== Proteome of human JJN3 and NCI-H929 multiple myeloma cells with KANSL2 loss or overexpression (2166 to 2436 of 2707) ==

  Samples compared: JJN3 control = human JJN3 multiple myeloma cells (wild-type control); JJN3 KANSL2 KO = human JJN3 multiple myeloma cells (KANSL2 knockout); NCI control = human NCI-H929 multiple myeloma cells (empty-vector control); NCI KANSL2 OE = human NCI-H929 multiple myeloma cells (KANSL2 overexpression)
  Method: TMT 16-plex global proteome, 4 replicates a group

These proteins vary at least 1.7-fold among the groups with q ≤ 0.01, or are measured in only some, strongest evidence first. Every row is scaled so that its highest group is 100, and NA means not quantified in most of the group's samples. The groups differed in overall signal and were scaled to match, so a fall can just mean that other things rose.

symbol	name	JJN3 control	JJN3 KANSL2 KO	NCI control	NCI KANSL2 OE
SEPTIN6	Septin-6	90	100	63	56
PLEKHA8	Pleckstrin homology domain-containing family A member 8	93	52	100	98
HEATR6	HEAT repeat-containing protein 6	100	77	56	58
SRPK2	SRSF protein kinase 2	57	67	100	92
RBMX2	RNA-binding motif protein, X-linked 2	56	60	93	100
MAP1LC3B/MAP1LC3B2/MAP1LC3A	Microtubule-associated protein 1 light chain 3 beta	51	81	100	97
ECSIT	Evolutionarily conserved signaling intermediate in Toll pathway, mitochondrial	81	55	95	100
MT-ATP6	ATP synthase F(0) complex subunit a	39	45	100	90
TXNL4B	Thioredoxin-like protein 4B	89	100	55	52
TMEM147	BOS complex subunit TMEM147	49	50	84	100
MFSD11	UNC93-like protein MFSD11	49	51	90	100
GNPDA2	Glucosamine-6-phosphate deaminase 2	58	59	100	87
C16orf54	Transmembrane protein C16orf54	50	51	100	95
PTPRM	Receptor-type tyrosine-protein phosphatase mu	47	55	100	99
PRPF40B	Pre-mRNA-processing factor 40 homolog B	57	51	99	100
BROX	BRO1 domain-containing protein BROX	74	57	98	100
BAG3	BAG family molecular chaperone regulator 3	56	72	95	100
ZBTB43	Zinc finger and BTB domain-containing protein 43	77	100	46	49
SENP7	Sentrin-specific protease 7	100	87	63	57
WDHD1	WD repeat and HMG-box DNA-binding protein 1	100	86	56	63
ATAD2	ATPase family AAA domain-containing protein 2	100	89	56	59
HIPK2	Homeodomain-interacting protein kinase 2	49	54	100	97
HIRIP3	HIRA-interacting protein 3	100	97	57	53
LRRFIP2	Leucine-rich repeat flightless-interacting protein 2	92	100	57	56
BAZ1B	Tyrosine-protein kinase BAZ1B	57	60	96	100
BHLHE41	Class E basic helix-loop-helix protein 41	72	100	39	41
COQ10B	Coenzyme Q-binding protein COQ10 homolog B, mitochondrial	41	41	100	95
RPS12	Small ribosomal subunit protein eS12	81	100	47	46
MAPK9	Mitogen-activated protein kinase 9	65	57	100	100
RHBDD2	Rhomboid domain-containing protein 2	51	51	98	100
STK11IP	Serine/threonine-protein kinase 11-interacting protein	65	55	100	93
NIFK	MKI67 FHA domain-interacting nucleolar phosphoprotein	55	73	92	100
MAGED2	Melanoma-associated antigen D2	67	56	93	100
METTL2B	tRNA N(3)-cytidine methyltransferase METTL2B	100	92	57	61
MICAL1	[F-actin]-monooxygenase MICAL1	57	65	100	90
COA4	Cytochrome c oxidase assembly factor 4 homolog, mitochondrial	75	100	50	54
C8orf33	UPF0488 protein C8orf33	99	100	60	57
RNF122	RING finger protein 122	34	38	94	100
POLE4	DNA polymerase epsilon subunit 4	84	100	49	53
PTBP3	Polypyrimidine tract-binding protein 3	100	98	58	57
HABP4	Intracellular hyaluronan-binding protein 4	55	75	100	100
NLRP1	NACHT, LRR and PYD domains-containing protein 1	57	65	100	92
MRPS33	Small ribosomal subunit protein mS33	100	87	54	57
ABCB8	Mitochondrial potassium channel ATP-binding subunit	73	55	100	100
XIAP	E3 ubiquitin-protein ligase XIAP	52	57	100	90
SQSTM1	Sequestosome-1	72	100	51	58
CYBC1	Cytochrome b-245 chaperone 1	51	57	95	100
SLC25A36	Solute carrier family 25 member 36	55	51	94	100
PIGO	GPI ethanolamine phosphate transferase 3, catalytic subunit	59	55	100	95
CLSPN	Claspin	73	100	54	57
TNRC6C	Trinucleotide repeat-containing gene 6C protein	71	100	57	52
PLXNB2	Plexin-B2	51	57	100	89
DAPK1	Death-associated protein kinase 1	50	57	97	100
LPIN3	Phosphatidate phosphatase LPIN3	95	100	58	54
POSTN	Periostin	55	47	87	100
ZFYVE21	Zinc finger FYVE domain-containing protein 21	54	53	100	88
SEC62	Translocation protein SEC62	100	96	60	56
RFK	Riboflavin kinase	66	57	91	100
SPRYD4	SPRY domain-containing protein 4	54	61	95	100
ST6GALNAC4	Alpha-N-acetyl-neuraminyl-2,3-beta-galactosyl-1,3-N-acetyl-galactosaminide alpha-2,6-sialyltransferase	52	56	97	100
ANXA7	Annexin A7	90	100	55	53
THBS4	Thrombospondin-4	84	41	97	100
OARD1	ADP-ribose glycohydrolase OARD1	100	78	56	54
NXT1	NTF2-related export protein 1	83	100	55	58
BIRC5	Baculoviral IAP repeat-containing protein 5	96	100	61	57
SERGEF	Secretion-regulating guanine nucleotide exchange factor	71	56	100	99
RFXAP	Regulatory factor X-associated protein	62	56	100	90
VPS26A	Vacuolar protein sorting-associated protein 26A	92	100	59	54
UBALD2	UBA-like domain-containing protein 2	57	62	100	96
DNMT3A	DNA (cytosine-5)-methyltransferase 3A	100	83	56	59
DPH6	Diphthine--ammonia ligase	100	92	53	53
ACIN1	Apoptotic chromatin condensation inducer 1	82	100	61	56
FMR1	Fragile X messenger ribonucleoprotein 1	57	53	100	85
PIN1	Peptidyl-prolyl cis-trans isomerase NIMA-interacting 1	59	52	98	100
TIFA	TRAF-interacting protein with FHA domain-containing protein A	85	100	55	58
PLPP6	Polyisoprenoid diphosphate/phosphate phosphohydrolase PLPP6	55	47	82	100
ALG6	Dolichyl pyrophosphate Man9GlcNAc2 alpha-1,3-glucosyltransferase	58	51	98	100
FAM219B	Protein FAM219B	51	63	100	81
UGGT2	UDP-glucose:glycoprotein glucosyltransferase 2	100	88	52	53
TPBG	Trophoblast glycoprotein	58	55	100	87
FCHSD1	F-BAR and double SH3 domains protein 1	83	56	100	94
APTX	Aprataxin	55	54	96	100
SREBF2	Sterol regulatory element-binding protein 2	98	100	54	57
HINT2	Adenosine 5'-monophosphoramidase HINT2	70	57	97	100
MIEF2	Mitochondrial dynamics protein MID49	67	50	95	100
HSPH1	Heat shock protein 105 kDa	84	100	53	58
SIAH1	E3 ubiquitin-protein ligase SIAH1	98	100	52	44
TICAM1	TIR domain-containing adapter molecule 1	85	100	55	53
IRF4	Interferon regulatory factor 4	57	63	100	99
MAP4K3	Mitogen-activated protein kinase kinase kinase kinase 3	54	54	100	98
MTMR4	Phosphatidylinositol-3,5-bisphosphate 3-phosphatase MTMR4	100	97	53	62
MRPL41	Large ribosomal subunit protein mL41	59	54	100	97
METTL15	12S rRNA N(4)-cytidine methyltransferase METTL15	100	70	56	55
TMEM104	Transmembrane protein 104	48	55	100	99
VPS26C	Vacuolar protein sorting-associated protein 26C	65	56	100	98
FAN1	Fanconi-associated nuclease 1	54	51	92	100
SWT1	Transcriptional protein SWT1	55	50	91	100
RECQL5	ATP-dependent DNA helicase Q5	100	64	55	54
SUPT3H	Transcription initiation protein SPT3 homolog	93	100	59	51
RAC2	Ras-related C3 botulinum toxin substrate 2	100	91	59	56
PWWP2A	PWWP domain-containing protein 2A	54	62	100	91
PRKAB2	5'-AMP-activated protein kinase subunit beta-2	53	57	100	88
GAA	Lysosomal alpha-glucosidase	54	57	100	89
CA8	Carbonic anhydrase-related protein	77	100	56	56
BTG1	Protein BTG1	94	100	59	55
TOR2A	Torsin-2A	62	55	100	98
DNM3	Dynamin-3	64	55	92	100
ISG20L2	Interferon-stimulated 20 kDa exonuclease-like 2	57	73	90	100
SRGAP3	SLIT-ROBO Rho GTPase-activating protein 3	55	44	86	100
CISD3	CDGSH iron-sulfur domain-containing protein 3, mitochondrial	60	56	88	100
TMUB2	Transmembrane and ubiquitin-like domain-containing protein 2	100	88	51	60
AHSA1	Activator of 90 kDa heat shock protein ATPase homolog 1	82	100	47	48
ROGDI	Protein rogdi homolog	59	55	96	100
AMD1	S-adenosylmethionine decarboxylase proenzyme	73	100	46	59
HYPK	Huntingtin-interacting protein K	74	100	37	33
PDCL	Phosducin-like protein	100	83	57	62
CDS2	Phosphatidate cytidylyltransferase 2	100	83	60	50
UPP2	Uridine phosphorylase 2	87	43	87	100
VDAC2	Non-selective voltage-gated ion channel VDAC2	51	52	100	100
MAP3K1	Mitogen-activated protein kinase kinase kinase 1	57	58	100	99
CCT2	T-complex protein 1 subunit beta	82	100	51	54
ZC3H12C	Probable ribonuclease ZC3H12C	95	100	52	40
POP5	Ribonuclease P/MRP protein subunit POP5	57	53	94	100
NKIRAS2	NF-kappa-B inhibitor-interacting Ras-like protein 2	100	98	56	54
CLDN12	Claudin-12	56	52	86	100
E2F3	Transcription factor E2F3	88	100	59	57
HPS4	BLOC-3 complex member HPS4	100	87	58	53
MCM3	DNA replication licensing factor MCM3	90	100	51	51
ABHD12	Lysophosphatidylserine lipase ABHD12	90	100	56	57
PRPS1	Ribose-phosphate pyrophosphokinase 1	45	49	100	88
DIS3L2	DIS3-like exonuclease 2	67	58	94	100
PAN3	PAN2-PAN3 deadenylation complex subunit PAN3	100	89	58	57
TRIM23	E3 ubiquitin-protein ligase TRIM23	46	38	78	100
TMX4	Thioredoxin-related transmembrane protein 4	91	100	66	56
BBX	HMG box transcription factor BBX	100	87	68	56
TMEM263	Transmembrane protein 263	63	51	99	100
WHR1	Winged helix repair factor 1	100	65	54	59
EIF3J	Eukaryotic translation initiation factor 3 subunit J	73	100	58	56
SSBP2	Single-stranded DNA-binding protein 2	73	100	58	58
HMGCR	3-hydroxy-3-methylglutaryl-coenzyme A reductase	48	66	65	100
MCEE	Methylmalonyl-CoA epimerase, mitochondrial	57	56	100	89
R3HDM2	R3H domain-containing protein 2	58	51	99	100
CDIP1	Cell death-inducing p53-target protein 1	52	89	100	98
ZNF3	Zinc finger protein 3	52	46	94	100
ING4	Inhibitor of growth protein 4	100	77	58	55
GNB4	Guanine nucleotide-binding protein subunit beta-4	100	82	55	57
SRR	Serine racemase	100	74	58	54
GPAM	Glycerol-3-phosphate acyltransferase 1, mitochondrial	67	52	82	100
MON1B	Vacuolar fusion protein MON1 homolog B	100	87	57	59
GSTM3	Glutathione S-transferase Mu 3	58	51	97	100
PTP4A3	Protein tyrosine phosphatase type IVA 3	53	52	92	100
COX11	Cytochrome c oxidase assembly protein COX11, mitochondrial	100	98	52	50
CCDC82	Coiled-coil domain-containing protein 82	62	56	100	90
BMPR2	Bone morphogenetic protein receptor type-2	50	60	100	98
RTN4	Reticulon-4	79	100	57	56
EIF2AK1	Eukaryotic translation initiation factor 2-alpha kinase 1	99	100	60	54
CPNE8	Copine-8	63	57	97	100
MLYCD	Malonyl-CoA decarboxylase, mitochondrial	100	89	56	58
SLC43A1	Large neutral amino acids transporter small subunit 3	87	100	57	59
WLS	Protein wntless homolog	100	93	62	57
DMWD	Dystrophia myotonica WD repeat-containing protein	55	63	98	100
LIME1	Lck-interacting transmembrane adapter 1	55	77	100	93
DUSP4	Dual specificity protein phosphatase 4	92	100	55	62
SARDH	Sarcosine dehydrogenase, mitochondrial	56	55	100	99
SASS6	Spindle assembly abnormal protein 6 homolog	100	83	55	57
MIS18A	Protein Mis18-alpha	100	76	54	55
TEX30	Testis-expressed protein 30	100	95	50	60
AGTRAP	Type-1 angiotensin II receptor-associated protein	65	51	86	100
WDCP	WD repeat and coiled-coil-containing protein	100	100	57	60
FYTTD1	UAP56-interacting factor	54	62	100	95
RNF5	E3 ubiquitin-protein ligase RNF5	85	53	93	100
PRKACA	cAMP-dependent protein kinase catalytic subunit alpha	68	58	100	88
ATP6AP1	V-type proton ATPase subunit S1	55	63	98	100
AKR1D1	Aldo-keto reductase family 1 member D1	78	47	95	100
KPNA3	Importin subunit alpha-4	89	100	57	57
PELI1	E3 ubiquitin-protein ligase pellino homolog 1	52	60	88	100
GET3	ATPase GET3	66	51	100	94
ZNF791	Zinc finger protein 791	58	67	93	100
ARPC5L	Actin-related protein 2/3 complex subunit 5-like protein	56	68	100	92
GYG1	Glycogenin-1	86	100	52	56
HYCC1	Hyccin	86	100	64	53
SEMA4C	Semaphorin-4C	56	58	100	98
CMC4	Cx9C motif-containing protein 4	57	53	100	93
ACTC1/ACTG2/ACTA1/…	Actin, alpha cardiac muscle 1	100	96	52	52
STK33	Serine/threonine-protein kinase 33	68	52	100	94
MYO1E	Unconventional myosin-Ie	56	70	97	100
UEVLD	Ubiquitin-conjugating enzyme E2 variant 3	77	56	100	90
GALK1	Galactokinase	69	56	99	100
GAPDH	Glyceraldehyde-3-phosphate dehydrogenase	86	100	53	51
PPFIBP2	Liprin-beta-2	49	51	100	94
PRR15	Proline-rich protein 15	54	84	100	82
RTN4IP1	NAD(P)H oxidoreductase RTN4IP1, mitochondrial	73	56	92	100
CLMN	Calmin	75	100	56	58
PLK1	Serine/threonine-protein kinase PLK1	100	98	57	65
PITPNC1	Cytoplasmic phosphatidylinositol transfer protein 1	88	100	58	57
IRF7	Interferon regulatory factor 7	58	59	99	100
ADGRE5	Adhesion G protein-coupled receptor E5	53	54	100	90
ROBO3	Roundabout homolog 3	54	56	100	100
NUFIP1	FMR1-interacting protein NUFIP1	93	100	54	60
TFRC	Transferrin receptor protein 1	64	100	48	68
TMEM102	Transmembrane protein 102	68	57	92	100
ECHS1	Enoyl-CoA hydratase, mitochondrial	63	57	100	96
REEP5	Receptor expression-enhancing protein 5	79	100	50	51
CD151	CD151 antigen	46	58	100	86
NUDT18	8-oxo-dGDP phosphatase NUDT18	55	54	100	90
TTC7B	Tetratricopeptide repeat protein 7B	55	55	100	93
MPHOSPH9	M-phase phosphoprotein 9	55	61	100	97
WDR45	WD repeat domain phosphoinositide-interacting protein 4	60	56	93	100
HINT1	Adenosine 5'-monophosphoramidase HINT1	85	100	58	29
NDUFS8	NADH dehydrogenase [ubiquinone] iron-sulfur protein 8, mitochondrial	66	56	95	100
PDCD5	Programmed cell death protein 5	81	100	57	58
AHNAK2	Protein AHNAK2	50	61	100	81
DERL3	Derlin-3	57	60	88	100
AIMP1	Aminoacyl tRNA synthase complex-interacting multifunctional protein 1	90	100	58	60
GCSH	Glycine cleavage system H protein, mitochondrial	100	84	54	55
TMEM59	Transmembrane protein 59	61	100	51	51
VPS4A	Vacuolar protein sorting-associated protein 4A	100	93	56	55
ARPC3	Actin-related protein 2/3 complex subunit 3	100	100	60	55
NEDD8	Ubiquitin-like protein NEDD8	52	51	97	100
ARL2BP	ADP-ribosylation factor-like protein 2-binding protein	100	94	53	57
EIF2S3/EIF2S3B	Eukaryotic translation initiation factor 2 subunit 3	57	65	97	100
METTL2A	tRNA N(3)-cytidine methyltransferase METTL2A	100	93	50	52
PRELID1	PRELI domain-containing protein 1, mitochondrial	76	100	55	64
ERGIC2	Endoplasmic reticulum-Golgi intermediate compartment protein 2	61	58	100	91
PRAG1	Inactive tyrosine-protein kinase PRAG1	100	94	65	57
UBE2G2	Ubiquitin-conjugating enzyme E2 G2	87	100	51	54
RPL26L1	Ribosomal protein uL24-like	64	52	98	100
GPAT4	Glycerol-3-phosphate acyltransferase 4	99	100	56	57
WDR1	WD repeat-containing protein 1	57	61	100	94
MBNL3	Muscleblind-like protein 3	51	57	100	88
POP7	Ribonuclease P protein subunit p20	56	56	93	100
TMEM242	Transmembrane protein 242	55	54	100	90
FRMD8	FERM domain-containing protein 8	84	100	65	58
BTD	Biotinidase	100	83	60	55
LIAT1	Protein LIAT1	65	54	86	100
JPT2	Jupiter microtubule associated homolog 2	81	100	52	56
CDC45	Cell division control protein 45 homolog	100	84	50	64
TLR9	Toll-like receptor 9	93	100	49	48
GLCE	D-glucuronyl C5-epimerase	54	54	94	100
GDI2	Rab GDP dissociation inhibitor beta	54	64	92	100
ZNF358	Zinc finger protein 358	77	52	100	86
SEL1L	Protein sel-1 homolog 1	55	55	100	94
TDRKH	Tudor and KH domain-containing protein	92	47	96	100
SPATS2L	SPATS2-like protein	57	66	92	100
FOXP1	Forkhead box protein P1	98	100	58	57
ZNF865	Zinc finger protein 865	100	92	55	52
TRMT10A	tRNA methyltransferase 10 homolog A	63	56	95	100
ZWILCH	Protein zwilch homolog	100	89	56	64
EOLA2/EOLA1	Protein EOLA2	54	56	99	100
ERLIN1	Erlin-1	56	59	96	100
FGFR1OP2	FGFR1 oncogene partner 2	79	100	64	52
PMS2	Mismatch repair endonuclease PMS2	100	82	51	52
MCTS1/MCTS2	Malignant T-cell-amplified sequence 1	53	58	98	100
ARSB	Arylsulfatase B	59	57	100	85
MBD2	Methyl-CpG-binding domain protein 2	91	100	58	50
SUFU	Suppressor of fused homolog	57	59	95	100
RAD51C	DNA repair protein RAD51 homolog 3	100	67	99	36
SLC30A1	Proton-coupled zinc antiporter SLC30A1	55	59	94	100
USP30	Ubiquitin carboxyl-terminal hydrolase 30	80	55	100	94
IRAK2	Interleukin-1 receptor-associated kinase-like 2	53	68	100	99
PTRH2	Peptidyl-tRNA hydrolase 2, mitochondrial	78	100	48	52
KCNA3	Potassium voltage-gated channel subfamily A member 3	70	100	60	56
ZNF296	Zinc finger protein 296	62	100	61	54
AKR1B1	Aldo-keto reductase family 1 member B1	59	57	98	100
P2RX1	P2X purinoceptor 1	54	58	100	79
PNISR	Arginine/serine-rich protein PNISR	91	100	66	56
ZRSR2P1	U2 small nuclear ribonucleoprotein auxiliary factor 35 kDa subunit-related protein 1	47	49	100	90
MAT2B	Methionine adenosyltransferase 2 subunit beta	100	99	60	51
ESCO2	N-acetyltransferase ESCO2	65	57	93	100
SLC25A23	Mitochondrial adenyl nucleotide antiporter SLC25A23	63	53	100	92
TECPR2	Tectonin beta-propeller repeat-containing protein 2	58	62	100	94